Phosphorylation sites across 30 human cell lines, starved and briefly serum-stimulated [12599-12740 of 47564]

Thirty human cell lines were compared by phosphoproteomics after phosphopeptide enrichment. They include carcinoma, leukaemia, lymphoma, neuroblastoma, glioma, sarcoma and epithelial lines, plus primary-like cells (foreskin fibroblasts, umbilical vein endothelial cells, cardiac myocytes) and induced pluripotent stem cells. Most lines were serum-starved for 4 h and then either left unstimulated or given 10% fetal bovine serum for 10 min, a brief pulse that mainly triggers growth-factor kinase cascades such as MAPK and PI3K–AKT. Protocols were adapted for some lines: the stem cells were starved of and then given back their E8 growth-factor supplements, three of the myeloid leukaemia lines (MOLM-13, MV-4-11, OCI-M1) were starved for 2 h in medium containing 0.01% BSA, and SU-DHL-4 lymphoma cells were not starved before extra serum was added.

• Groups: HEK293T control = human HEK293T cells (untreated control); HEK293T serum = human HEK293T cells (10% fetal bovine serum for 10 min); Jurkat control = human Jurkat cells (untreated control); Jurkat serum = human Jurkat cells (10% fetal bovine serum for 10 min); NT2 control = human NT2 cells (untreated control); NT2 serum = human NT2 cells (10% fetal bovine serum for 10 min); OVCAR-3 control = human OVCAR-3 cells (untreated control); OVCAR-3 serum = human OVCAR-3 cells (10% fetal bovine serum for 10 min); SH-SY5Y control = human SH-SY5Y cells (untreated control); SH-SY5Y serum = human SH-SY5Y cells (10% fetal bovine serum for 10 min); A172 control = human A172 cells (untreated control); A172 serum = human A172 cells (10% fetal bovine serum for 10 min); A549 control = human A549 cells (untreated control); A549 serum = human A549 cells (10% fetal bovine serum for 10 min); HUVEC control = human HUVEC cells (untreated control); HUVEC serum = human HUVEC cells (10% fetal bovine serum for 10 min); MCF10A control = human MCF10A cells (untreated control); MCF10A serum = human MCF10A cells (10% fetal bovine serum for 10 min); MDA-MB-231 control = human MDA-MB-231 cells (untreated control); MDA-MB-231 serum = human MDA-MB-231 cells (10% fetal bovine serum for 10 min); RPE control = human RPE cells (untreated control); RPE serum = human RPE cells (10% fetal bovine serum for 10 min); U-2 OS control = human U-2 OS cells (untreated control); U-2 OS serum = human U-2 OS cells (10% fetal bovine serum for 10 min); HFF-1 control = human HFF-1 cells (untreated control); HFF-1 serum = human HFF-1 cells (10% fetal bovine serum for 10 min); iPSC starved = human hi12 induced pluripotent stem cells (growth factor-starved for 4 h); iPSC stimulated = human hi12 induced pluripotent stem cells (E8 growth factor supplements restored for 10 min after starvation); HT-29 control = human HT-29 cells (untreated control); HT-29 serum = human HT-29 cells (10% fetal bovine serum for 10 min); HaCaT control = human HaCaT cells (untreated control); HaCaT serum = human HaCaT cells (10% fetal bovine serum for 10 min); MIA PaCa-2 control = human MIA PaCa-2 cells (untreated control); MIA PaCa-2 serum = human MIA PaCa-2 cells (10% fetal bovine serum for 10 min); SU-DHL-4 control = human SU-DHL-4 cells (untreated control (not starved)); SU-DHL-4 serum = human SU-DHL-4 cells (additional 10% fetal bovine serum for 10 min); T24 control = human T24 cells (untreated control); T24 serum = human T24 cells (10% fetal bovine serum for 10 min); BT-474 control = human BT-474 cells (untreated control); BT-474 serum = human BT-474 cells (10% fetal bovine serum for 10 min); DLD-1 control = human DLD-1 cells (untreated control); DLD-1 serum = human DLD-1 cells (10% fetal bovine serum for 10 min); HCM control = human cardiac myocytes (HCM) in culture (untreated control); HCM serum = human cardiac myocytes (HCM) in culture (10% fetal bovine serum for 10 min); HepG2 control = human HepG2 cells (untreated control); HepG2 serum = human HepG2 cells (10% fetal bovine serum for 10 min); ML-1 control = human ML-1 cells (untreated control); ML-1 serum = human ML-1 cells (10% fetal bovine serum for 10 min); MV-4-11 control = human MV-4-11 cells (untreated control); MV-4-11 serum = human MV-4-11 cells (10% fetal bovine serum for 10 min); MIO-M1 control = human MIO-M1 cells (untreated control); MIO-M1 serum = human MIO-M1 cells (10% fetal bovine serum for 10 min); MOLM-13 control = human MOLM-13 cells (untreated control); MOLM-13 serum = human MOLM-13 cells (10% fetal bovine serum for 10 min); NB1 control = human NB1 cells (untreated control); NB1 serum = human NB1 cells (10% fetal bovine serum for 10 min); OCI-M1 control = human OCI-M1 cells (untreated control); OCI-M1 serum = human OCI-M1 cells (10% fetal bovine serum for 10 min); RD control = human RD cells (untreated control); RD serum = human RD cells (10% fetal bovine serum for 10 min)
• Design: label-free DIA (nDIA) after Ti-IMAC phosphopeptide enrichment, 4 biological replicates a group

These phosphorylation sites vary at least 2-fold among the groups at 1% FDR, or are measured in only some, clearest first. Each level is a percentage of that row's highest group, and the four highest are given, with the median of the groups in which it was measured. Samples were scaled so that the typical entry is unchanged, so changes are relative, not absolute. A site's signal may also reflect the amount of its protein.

Calcineurin-binding protein cabin-1 (CABIN1 S2094) [Q9Y6J0]: HEK293T control (100), HEK293T serum (99), HepG2 serum (87), Jurkat serum (78), median of 58 (40); Nuclear autoantigen Sp-100 (SP100 S171) [P23497]: HCM serum (100), HCM control (62), HUVEC serum (59), HUVEC control (57), median of 48 (17); Kelch domain-containing protein 7A (KLHDC7A S348) [Q5VTJ3]: HT-29 serum (100), HT-29 control (94), iPSC starved (9), iPSC stimulated (8), median of 6 (8); Cip1-interacting zinc finger protein (CIZ1 T585) [Q9ULV3]: BT-474 serum (100), BT-474 control (97), MOLM-13 control (61), MOLM-13 serum (54), median of 46 (22); Zinc finger MYM-type protein 2 (ZMYM2 S305) [Q9UBW7]: iPSC starved (100), iPSC stimulated (97), HepG2 serum (86), HepG2 control (76), median of 60 (23); Microtubule-associated protein 4 (MAP4 S928) [P27816]: HFF-1 control (100), HCM control (74), HUVEC control (54), HFF-1 serum (51), median of 60 (16); Dapper homolog 3 (DACT3 S316) [Q96B18]: HCM serum (100), HFF-1 serum (88), MIO-M1 serum (78), HCM control (60), median of 24 (8); RB1-inducible coiled-coil protein 1 (RB1CC1 S257) [Q8TDY2]: RPE control (100), MIO-M1 control (76), HFF-1 control (71), A172 serum (66), median of 56 (23); Palmitoyltransferase ZDHHC8 (ZDHHC8 S526) [Q9ULC8]: HFF-1 control (100), HCM control (90), ML-1 control (82), HCM serum (65), median of 60 (14); Teashirt homolog 3 (TSHZ3 S682) [Q63HK5]: HEK293T control (100), SH-SY5Y control (93), RD serum (17), RD control (12), median of 16 (2); Unconventional myosin-IXb (MYO9B T1346) [Q13459]: HUVEC serum (100), MIA PaCa-2 serum (87), T24 serum (71), MIA PaCa-2 control (65), median of 60 (20); Nuclear receptor coactivator 2 (NCOA2 S499) [Q15596]: MOLM-13 serum (100), MOLM-13 control (88), HT-29 control (81), SH-SY5Y control (71), median of 58 (28).
Nuclear pore complex protein Nup133 (NUP133 T28) [Q8WUM0]: MOLM-13 serum (100), HEK293T control (98), OCI-M1 serum (93), OCI-M1 control (91), median of 50 (10); Nuclear pore complex protein Nup133 (NUP133 S27) [Q8WUM0]: MOLM-13 serum (100), OCI-M1 serum (93), OCI-M1 control (91), Jurkat control (90), median of 50 (9); Vinexin (SORBS3 S530) [O60504]: HFF-1 control (100), HFF-1 serum (88), HCM control (79), RPE control (72), median of 58 (18); Unconventional myosin-IXa (MYO9A S813) [B2RTY4]: MCF10A serum (100), RPE serum (49), ML-1 serum (42), U-2 OS serum (36), median of 26 (6); Nucleoporin NDC1 (NDC1 S471) [Q9BTX1]: OCI-M1 control (100), OCI-M1 serum (71), RD serum (66), Jurkat serum (66), median of 36 (16); Insulin receptor substrate 2 (IRS2 S388) [Q9Y4H2]: OVCAR-3 control (100), OVCAR-3 serum (99), HT-29 serum (92), MOLM-13 control (77), median of 50 (14); Kinesin light chain 1 (KLC1 S524) [Q07866]: MCF10A control (100), HUVEC control (88), HFF-1 control (68), MCF10A serum (64), median of 60 (18); Proline-rich protein 12 (PRR12 S332) [Q9ULL5]: HT-29 serum (100), HT-29 control (99), MV-4-11 serum (57), MOLM-13 control (56), median of 60 (20); All-trans-retinol 13,14-reductase (RETSAT S484) [Q6NUM9]: MCF10A control (100), MCF10A serum (65), OVCAR-3 control (36), HT-29 control (34), median of 32 (7); Kinetochore-associated protein DSN1 homolog (DSN1 S125) [Q9H410]: HT-29 control (100), HEK293T control (83), MIO-M1 control (68), HT-29 serum (67), median of 60 (20); Proliferation marker protein Ki-67 (MKI67 S2828) [P46013]: HaCaT control (100), HaCaT serum (91), MIA PaCa-2 control (77), SU-DHL-4 control (77), median of 20 (27); DNA damage-binding protein 2 (DDB2 S24) [Q92466]: HaCaT control (100), HaCaT serum (96), NT2 control (49), T24 serum (39), median of 42 (13).
CDK-activating kinase assembly factor MAT1 (MNAT1 S279) [P51948]: OVCAR-3 control (100), MV-4-11 serum (94), MV-4-11 control (85), HT-29 control (81), median of 60 (19); Pumilio homolog 2 (PUM2 S178) [Q8TB72]: NT2 control (100), OVCAR-3 control (95), OVCAR-3 serum (95), SH-SY5Y control (91), median of 44 (14); Heat shock protein HSP 90-beta (HSP90AB1 S615) [P08238]: SH-SY5Y control (100), SH-SY5Y serum (96), RD control (95), RD serum (93), median of 52 (15); Catenin delta-1 (CTNND1 S857) [O60716]: RPE serum (100), HT-29 serum (92), OVCAR-3 control (90), HT-29 control (86), median of 48 (26); Neuroblast differentiation-associated protein AHNAK (AHNAK T2845) [Q09666]: MIO-M1 control (100), HaCaT control (98), HaCaT serum (95), T24 control (90), median of 56 (36); FERM domain-containing protein 6 (FRMD6 S426) [Q96NE9]: HCM serum (100), HCM control (96), MIO-M1 serum (90), HFF-1 serum (89), median of 36 (13); TBC1 domain family member 22B (TBC1D22B S58) [Q9NU19]: HCM serum (100), HCM control (64), HFF-1 serum (46), NT2 control (32), median of 46 (14); Four and a half LIM domains protein 2 (FHL2 S74) [Q14192]: HUVEC serum (100), HUVEC control (78), RPE control (41), RPE serum (39), median of 16 (5); Histone-lysine N-methyltransferase, H3 lysine-36 specific (NSD1 S2369) [Q96L73]: iPSC starved (100), iPSC stimulated (93), SU-DHL-4 control (89), NT2 control (80), median of 54 (24); Transient receptor potential cation channel subfamily M member 7 (TRPM7 S1569) [Q96QT4]: MIO-M1 control (100), MIO-M1 serum (92), HFF-1 serum (86), HFF-1 control (84), median of 60 (12); Telomerase-binding protein EST1A (SMG6 S424) [Q86US8]: MCF10A serum (100), A172 serum (89), A172 control (75), MCF10A control (75), median of 30 (12); StAR-related lipid transfer protein 13 (STARD13 S314) [Q9Y3M8]: HUVEC control (100), HUVEC serum (52), HFF-1 control (15), MDA-MB-231 serum (15), median of 28 (4).
PWWP domain-containing protein 2A (PWWP2A S81) [Q96N64]: SU-DHL-4 serum (100), HaCaT control (89), MIA PaCa-2 serum (87), OVCAR-3 control (84), median of 60 (11); High mobility group protein HMG-I/HMG-Y (HMGA1 S44) [P17096]: NT2 control (100), T24 control (87), RPE control (84), HFF-1 control (83), median of 60 (19); Mini-chromosome maintenance complex-binding protein (MCMBP S193) [Q9BTE3]: MV-4-11 control (100), MV-4-11 serum (67), OCI-M1 control (40), RD serum (33), median of 38 (11); Pyridoxal phosphate homeostasis protein (PLPBP S244) [O94903]: HUVEC control (100), HUVEC serum (98), SU-DHL-4 control (90), SU-DHL-4 serum (72), median of 56 (13); Transmembrane protein 238 (TMEM238 S175) [C9JI98]: HT-29 control (100), HT-29 serum (96), HaCaT control (86), BT-474 control (75), median of 30 (16); Dedicator of cytokinesis protein 8 (DOCK8 S139) [Q8NF50]: MV-4-11 serum (100), MV-4-11 control (94), MOLM-13 control (88), MOLM-13 serum (81), median of 12 (52); Zinc finger protein 174 (ZNF174 T165) [Q15697]: NB1 serum (100), NB1 control (70), OCI-M1 serum (61), ML-1 serum (54), median of 60 (11); Phosphatidylinositol 4-kinase beta (PI4KB T517) [Q9UBF8]: OVCAR-3 serum (100), MCF10A serum (94), NB1 serum (90), OVCAR-3 control (68), median of 60 (13); Pre-mRNA-splicing factor SYF1 (XAB2 S851) [Q9HCS7]: MIA PaCa-2 serum (100), SU-DHL-4 control (94), MIA PaCa-2 control (84), SU-DHL-4 serum (75), median of 50 (16); Serine/arginine repetitive matrix protein 2 (SRRM2 S2688) [Q9UQ35]: SU-DHL-4 control (100), SU-DHL-4 serum (88), HaCaT control (56), NT2 serum (56), median of 54 (13); Zinc finger protein 638 (ZNF638 S552) [Q14966]: HaCaT control (100), SU-DHL-4 control (89), NT2 serum (80), HaCaT serum (77), median of 60 (30); Zinc finger protein 394 (ZNF394 S12) [Q53GI3]: MV-4-11 control (100), MV-4-11 serum (98), OCI-M1 control (42), OCI-M1 serum (35), median of 48 (10).
Amyloid-beta A4 precursor protein-binding family A member 3 (APBA3 S46) [O96018]: A172 serum (100), iPSC stimulated (65), A172 control (64), MDA-MB-231 serum (57), median of 40 (17); Splicing factor U2AF 35 kDa subunit (U2AF1 S59) [Q01081]: OCI-M1 control (100), SU-DHL-4 control (94), OCI-M1 serum (88), SU-DHL-4 serum (82), median of 32 (17); NEDD4-binding protein 1 (N4BP1 S562) [O75113]: Jurkat serum (100), Jurkat control (98), RD control (39), MV-4-11 control (38), median of 56 (13); Protein AF-10 (MLLT10 S370) [P55197]: MOLM-13 serum (100), MOLM-13 control (88), MV-4-11 control (82), MV-4-11 serum (82), median of 26 (29); Protein Hook homolog 3 (HOOK3 S707) [Q86VS8]: SU-DHL-4 serum (100), MIO-M1 serum (95), T24 control (89), SU-DHL-4 control (71), median of 60 (19); Centromere protein F (CENPF S876) [P49454]: SH-SY5Y control (100), NB1 control (73), SH-SY5Y serum (68), NT2 control (62), median of 44 (17); Talin-1 (TLN1 S604) [Q9Y490]: HUVEC control (100), HUVEC serum (80), HFF-1 control (58), HFF-1 serum (41), median of 48 (9); Protein Shroom1 (SHROOM1 S133) [Q2M3G4]: MCF10A control (100), MCF10A serum (90), U-2 OS control (88), HT-29 control (88), median of 60 (22); Probable ATP-dependent RNA helicase DDX59 (DDX59 S160) [Q5T1V6]: NB1 serum (100), MCF10A serum (100), NB1 control (92), SH-SY5Y serum (89), median of 58 (25); GRB10-interacting GYF protein 2 (GIGYF2 S30) [Q6Y7W6]: HCM serum (100), NB1 serum (78), OVCAR-3 serum (67), A172 serum (65), median of 60 (29); Caspase recruitment domain-containing protein 9 (CARD9 S431) [Q9H257]: MV-4-11 control (100), MV-4-11 serum (100), OCI-M1 control (39), OCI-M1 serum (38), median of 14 (5); Pleckstrin homology domain-containing family O member 2 (PLEKHO2 T364) [Q8TD55]: HFF-1 serum (100), HFF-1 control (94), HUVEC control (33), HUVEC serum (31), median of 58 (7).
Retinoic acid-induced protein 1 (RAI1 S1352) [Q7Z5J4]: HaCaT control (100), HaCaT serum (83), MDA-MB-231 control (74), MDA-MB-231 serum (62), median of 52 (13); Protein AHNAK2 (AHNAK2 S4962 and/or S4966) [Q8IVF2]: A172 control (100), MDA-MB-231 control (90), MIO-M1 serum (90), A172 serum (89), median of 30 (34); Kelch domain-containing protein 7A (KLHDC7A S365) [Q5VTJ3]: NT2 serum (100), iPSC starved (79), NT2 control (72), iPSC stimulated (64), median of 24 (12); Tyrosine-protein kinase Yes (YES1 T232) [P07947]: HCM control (100), HUVEC control (55), HCM serum (54), MIA PaCa-2 serum (51), median of 40 (10); Zinc finger protein 40 (HIVEP1 S1184) [P15822]: ML-1 serum (100), ML-1 control (96), HCM serum (27), RPE control (26), median of 28 (11); Palmitoyltransferase ZDHHC18 (ZDHHC18 S366) [Q9NUE0]: Jurkat control (100), Jurkat serum (86), RD serum (84), ML-1 control (82), median of 32 (28); DNA replication licensing factor MCM6 (MCM6 S271) [Q14566]: iPSC stimulated (100), iPSC starved (93), OCI-M1 control (90), OCI-M1 serum (86), median of 54 (36); Zyxin (ZYX Y172) [Q15942]: T24 control (100), iPSC stimulated (94), HFF-1 serum (68), A172 serum (68), median of 56 (10); Origin recognition complex subunit 1 (ORC1 S199) [Q13415]: OCI-M1 serum (100), MOLM-13 control (96), NT2 control (95), MOLM-13 serum (94), median of 58 (31); Receptor for retinol uptake STRA6 (STRA6 S404) [Q9BX79]: NB1 control (100), NB1 serum (97), ML-1 control (34), ML-1 serum (33), median of 14 (2); NudC domain-containing protein 3 (NUDCD3 S355) [Q8IVD9]: U-2 OS serum (100), SH-SY5Y serum (91), MIO-M1 control (89), U-2 OS control (88), median of 58 (21); Large ribosomal subunit protein uL22 (RPL17 S87) [P18621]: MOLM-13 serum (100), MOLM-13 control (89), MV-4-11 serum (25), MV-4-11 control (17), median of 20 (5).
RNA-binding protein FUS (FUS S462) [P35637]: MIA PaCa-2 control (100), MIA PaCa-2 serum (43), MOLM-13 control (31), SH-SY5Y control (31), median of 48 (13); Mediator of DNA damage checkpoint protein 1 (MDC1 S376) [Q14676]: Jurkat serum (100), Jurkat control (89), U-2 OS serum (86), U-2 OS control (67), median of 60 (19); Histone-lysine N-methyltransferase 2D (KMT2D S1180) [O14686]: SU-DHL-4 serum (100), SU-DHL-4 control (89), Jurkat control (70), Jurkat serum (70), median of 60 (19); Splicing factor 3B subunit 1 (SF3B1 S322) [O75533]: SU-DHL-4 control (100), Jurkat serum (82), Jurkat control (80), SU-DHL-4 serum (73), median of 60 (15); Condensin complex subunit 2 (NCAPH S201) [Q15003]: U-2 OS serum (100), U-2 OS control (80), MDA-MB-231 serum (76), iPSC stimulated (63), median of 42 (19); RanBP-type and C3HC4-type zinc finger-containing protein 1 (RBCK1 S50) [Q9BYM8]: HCM serum (100), HCM control (100), T24 control (91), HepG2 control (90), median of 54 (34); Transformer-2 protein homolog beta (TRA2B S266) [P62995]: HEK293T control (100), Jurkat control (79), Jurkat serum (50), NT2 control (43), median of 60 (12); Cdc42 effector protein 4 (CDC42EP4 S322) [Q9H3Q1]: NB1 control (100), HepG2 serum (90), HepG2 control (88), NB1 serum (79), median of 52 (23); RNA-binding motif protein, X chromosome (RBMX S141) [P38159]: MV-4-11 control (100), MV-4-11 serum (87), U-2 OS serum (56), MOLM-13 control (32), median of 54 (10); Nuclear pore complex protein Nup153 (NUP153 Y637) [P49790]: BT-474 serum (100), SH-SY5Y serum (97), HepG2 serum (81), Jurkat control (69), median of 50 (31); Exocyst complex component 4 (EXOC4 T237) [Q96A65]: HFF-1 serum (100), SH-SY5Y control (87), SH-SY5Y serum (66), MIO-M1 control (55), median of 60 (30); Lysine-specific demethylase 3B (KDM3B T614) [Q7LBC6]: BT-474 serum (100), HT-29 serum (65), BT-474 control (49), MIA PaCa-2 serum (44), median of 56 (13).
SH3 and PX domain-containing protein 2A (SH3PXD2A S644) [Q5TCZ1]: HFF-1 control (100), HaCaT control (68), SH-SY5Y control (64), NB1 serum (59), median of 44 (21); Beta-enolase (ENO3 Y44) [P13929]: SU-DHL-4 control (100), SU-DHL-4 serum (88), MOLM-13 serum (73), MOLM-13 control (71), median of 58 (11); Tight junction protein 1 (TJP1 Y931) [Q07157]: MIO-M1 control (100), HFF-1 control (94), HFF-1 serum (84), HCM serum (69), median of 34 (39); Torsin-4A (TOR4A T89) [Q9NXH8]: MDA-MB-231 serum (100), MDA-MB-231 control (90), MIA PaCa-2 control (30), HaCaT serum (28), median of 32 (8); Condensin-2 complex subunit D3 (NCAPD3 S1474) [P42695]: MIO-M1 control (100), MIO-M1 serum (80), DLD-1 control (55), OCI-M1 control (49), median of 48 (9); Arf-GAP domain and FG repeat-containing protein 1 (AGFG1 S293) [P52594]: MIA PaCa-2 serum (100), NT2 control (76), iPSC starved (70), iPSC stimulated (67), median of 60 (9); Histamine H1 receptor (HRH1 S380) [P35367]: HFF-1 serum (100), MIO-M1 serum (96), HaCaT serum (91), MDA-MB-231 serum (87), median of 46 (25); Membrane-associated tyrosine- and threonine-specific cdc2-inhibitory kinase (PKMYT1 S50) [Q99640]: NB1 serum (100), HaCaT serum (71), BT-474 serum (64), SH-SY5Y serum (49), median of 52 (9); Telomere-associated protein RIF1 (RIF1 S2161) [Q5UIP0]: iPSC starved (100), iPSC stimulated (99), NT2 control (82), NT2 serum (69), median of 60 (24); Plasma membrane calcium-transporting ATPase 1 (ATP2B1 S17) [P20020]: A549 serum (100), A549 control (96), MDA-MB-231 control (49), HFF-1 serum (48), median of 48 (13); Chloride intracellular channel protein 1 (CLIC1 T48) [O00299]: HepG2 control (100), HepG2 serum (95), HFF-1 control (91), HCM control (90), median of 58 (10); Conserved oligomeric Golgi complex subunit 3 (COG3 S663) [Q96JB2]: MCF10A serum (100), HUVEC serum (23), Jurkat control (22), MCF10A control (22), median of 60 (6).
Coiled-coil domain-containing protein 34 (CCDC34 S52) [Q96HJ3]: Jurkat control (100), Jurkat serum (74), MIO-M1 control (40), A549 control (29), median of 38 (11); Cell division cycle protein 27 homolog (CDC27 S364) [P30260]: MCF10A serum (100), A549 serum (92), U-2 OS serum (88), RPE serum (85), median of 60 (26); Uncharacterized protein KIAA1671 (KIAA1671 S1154) [Q9BY89]: BT-474 serum (100), HUVEC serum (93), HUVEC control (86), MCF10A serum (85), median of 50 (21); Zinc finger protein 335 (ZNF335 S418) [Q9H4Z2]: iPSC stimulated (100), OVCAR-3 serum (95), NT2 serum (74), iPSC starved (68), median of 56 (33); Protein phosphatase 1 regulatory subunit 12B (PPP1R12B T646) [O60237]: HFF-1 control (100), HFF-1 serum (91), ML-1 serum (72), ML-1 control (62), median of 58 (19); Eukaryotic initiation factor 4A-I (EIF4A1 S205) [P60842]: ML-1 control (100), MIA PaCa-2 serum (86), MIA PaCa-2 control (84), SU-DHL-4 control (67), median of 42 (30); Zinc finger homeobox protein 4 (ZFHX4 S6) [Q86UP3]: RD control (100), HEK293T control (95), MIO-M1 control (94), RD serum (83), median of 24 (23); Ubiquitin-conjugating enzyme E2 variant 1 (UBE2V1 S146) [Q13404]: OVCAR-3 control (100), OVCAR-3 serum (89), DLD-1 control (24), ML-1 control (23), median of 60 (7); Abnormal spindle-like microcephaly-associated protein (ASPM S367) [Q8IZT6]: BT-474 serum (100), BT-474 control (85), NB1 serum (80), OCI-M1 serum (79), median of 56 (28); Annexin A2 (ANXA2 S314) [P07355]: MCF10A serum (100), MCF10A control (99), DLD-1 serum (94), HFF-1 control (84), median of 28 (35); Proline/serine-rich coiled-coil protein 1 (PSRC1 S140) [Q6PGN9]: iPSC starved (100), iPSC stimulated (93), OVCAR-3 control (85), HEK293T control (51), median of 32 (8); Pleckstrin homology domain-containing family A member 5 (PLEKHA5 S596) [Q9HAU0]: NT2 control (100), iPSC starved (77), NT2 serum (54), iPSC stimulated (49), median of 48 (7).
A-kinase anchor protein 9 (AKAP9 S3684) [Q99996]: OCI-M1 control (100), OCI-M1 serum (83), MOLM-13 serum (14), MOLM-13 control (10), median of 14 (5); Serine/arginine repetitive matrix protein 1 (SRRM1 S402 and/or T406) [Q8IYB3]: HEK293T control (100), HEK293T serum (73), OCI-M1 control (47), ML-1 control (43), median of 60 (4); Protein NDRG1 (NDRG1 S352) [Q92597]: MCF10A control (100), HFF-1 control (97), HUVEC control (67), HCM serum (64), median of 20 (30); Nuclear factor of activated T-cells, cytoplasmic 4 (NFATC4 S264) [Q14934]: OVCAR-3 control (100), OVCAR-3 serum (81), HFF-1 control (79), HFF-1 serum (52), median of 24 (23); Histone-lysine N-methyltransferase 2A (KMT2A T703) [Q03164]: T24 control (100), T24 serum (62), OCI-M1 serum (55), NT2 control (40), median of 28 (19); Synaptophysin-like protein 1 (SYPL1 S249) [Q16563]: SU-DHL-4 control (100), SU-DHL-4 serum (81), ML-1 control (3), HCM serum (2), median of 16 (<1); Forkhead box protein K2 (FOXK2 S330) [Q01167]: SU-DHL-4 serum (100), SU-DHL-4 control (78), HT-29 control (69), RD control (45), median of 36 (16); Transcription factor SOX-6 (SOX6 S466) [P35712]: RD control (100), MIO-M1 control (90), RD serum (80), MIO-M1 serum (75), median of 24 (8); Phospholipid-transporting ATPase IH (ATP11A S740) [P98196]: SU-DHL-4 control (100), SU-DHL-4 serum (96), MV-4-11 control (20), MV-4-11 serum (18), median of 30 (5); Heterogeneous nuclear ribonucleoprotein F (HNRNPF S187) [P52597]: SU-DHL-4 serum (100), SU-DHL-4 control (80), OCI-M1 serum (67), OCI-M1 control (62), median of 32 (4); Proteasome subunit beta type-4 (PSMB4 S26) [P28070]: ML-1 serum (100), HCM serum (66), OVCAR-3 serum (50), MCF10A serum (32), median of 26 (8); E3 ubiquitin-protein ligase UHRF1 (UHRF1 S709) [Q96T88]: MOLM-13 control (100), MOLM-13 serum (88), MV-4-11 serum (82), MV-4-11 control (74), median of 44 (14).
Matrin-3 (MATR3 S9) [P43243]: SU-DHL-4 control (100), SU-DHL-4 serum (75), OCI-M1 serum (34), OCI-M1 control (31), median of 56 (7); Transcription regulator protein BACH2 (BACH2 S337) [Q9BYV9]: SU-DHL-4 control (100), SU-DHL-4 serum (85), SH-SY5Y control (3), SH-SY5Y serum (3), median of 14 (2); Trinucleotide repeat-containing gene 6C protein (TNRC6C S1565) [Q9HCJ0]: NB1 serum (100), NB1 control (72), Jurkat serum (45), Jurkat control (43), median of 58 (9); Trinucleotide repeat-containing gene 6A protein (TNRC6A S943) [Q8NDV7]: HFF-1 serum (100), A172 serum (95), A172 control (73), RPE serum (71), median of 60 (30); Voltage-gated potassium channel subunit beta-2 (KCNAB2 S20) [Q13303]: MV-4-11 serum (100), MV-4-11 control (93), Jurkat serum (77), Jurkat control (76), median of 28 (7); PWWP domain-containing protein 2B (PWWP2B S250) [Q6NUJ5]: DLD-1 serum (100), HT-29 control (92), HT-29 serum (89), MCF10A control (80), median of 52 (27); Synapse-associated protein 1 (SYAP1 S86) [Q96A49]: BT-474 control (100), BT-474 serum (73), HEK293T control (55), A549 control (50), median of 44 (16); Serine/threonine-protein kinase LATS1 (LATS1 T17) [O95835]: DLD-1 serum (100), HEK293T serum (84), DLD-1 control (82), OVCAR-3 control (81), median of 58 (21); DNA ligase 1 (LIG1 S51) [P18858]: iPSC starved (100), MOLM-13 serum (93), iPSC stimulated (93), U-2 OS control (88), median of 60 (36); Run domain Beclin-1-interacting and cysteine-rich domain-containing protein (RUBCN S562) [Q92622]: MIA PaCa-2 serum (100), MIA PaCa-2 control (62), HFF-1 serum (54), A172 serum (52), median of 58 (17); Epsin-1 (EPN1 T470) [Q9Y6I3]: HFF-1 control (100), A172 control (62), MV-4-11 serum (50), HCM control (48), median of 60 (14); Splicing factor 3B subunit 1 (SF3B1 T235) [O75533]: MIA PaCa-2 control (100), HaCaT control (99), T24 serum (85), SU-DHL-4 serum (80), median of 28 (22).
Filamin A-interacting protein 1-like (FILIP1L S1076) [Q4L180]: HUVEC control (100), HUVEC serum (61), A172 control (24), HepG2 serum (23), median of 16 (8); Katanin-interacting protein (KATNIP S253) [O60303]: RPE control (100), HFF-1 control (97), A549 serum (68), HUVEC control (57), median of 60 (24); Unconventional myosin-VI (MYO6 T405) [Q9UM54]: DLD-1 control (100), DLD-1 serum (71), MDA-MB-231 serum (68), MDA-MB-231 control (59), median of 44 (15); Ubiquitin carboxyl-terminal hydrolase 24 (USP24 S63) [Q9UPU5]: OCI-M1 serum (100), OCI-M1 control (89), T24 serum (50), U-2 OS serum (46), median of 58 (12); Vesicle-associated membrane protein-associated protein B/C (VAPB S158) [O95292]: HCM serum (100), BT-474 control (92), T24 serum (71), HCM control (70), median of 60 (12); Transmembrane protein 131 (TMEM131 S1871) [Q92545]: RPE serum (100), MDA-MB-231 serum (74), MCF10A serum (73), MCF10A control (67), median of 60 (19); SH2 domain-containing adapter protein B (SHB Y268) [Q15464]: MCF10A serum (100), MCF10A control (93), BT-474 serum (77), HaCaT serum (53), median of 42 (22); Cell division cycle-associated protein 2 (CDCA2 S126) [Q69YH5]: MOLM-13 serum (100), NT2 control (95), iPSC starved (64), Jurkat control (64), median of 28 (15); Caspase recruitment domain-containing protein 11 (CARD11 S448) [Q9BXL7]: HUVEC control (100), HUVEC serum (67), HaCaT serum (60), T24 control (45), median of 20 (12); NAD(P) transhydrogenase, mitochondrial (NNT S75) [Q13423]: NB1 serum (100), NB1 control (92), T24 serum (84), ML-1 serum (67), median of 22 (37).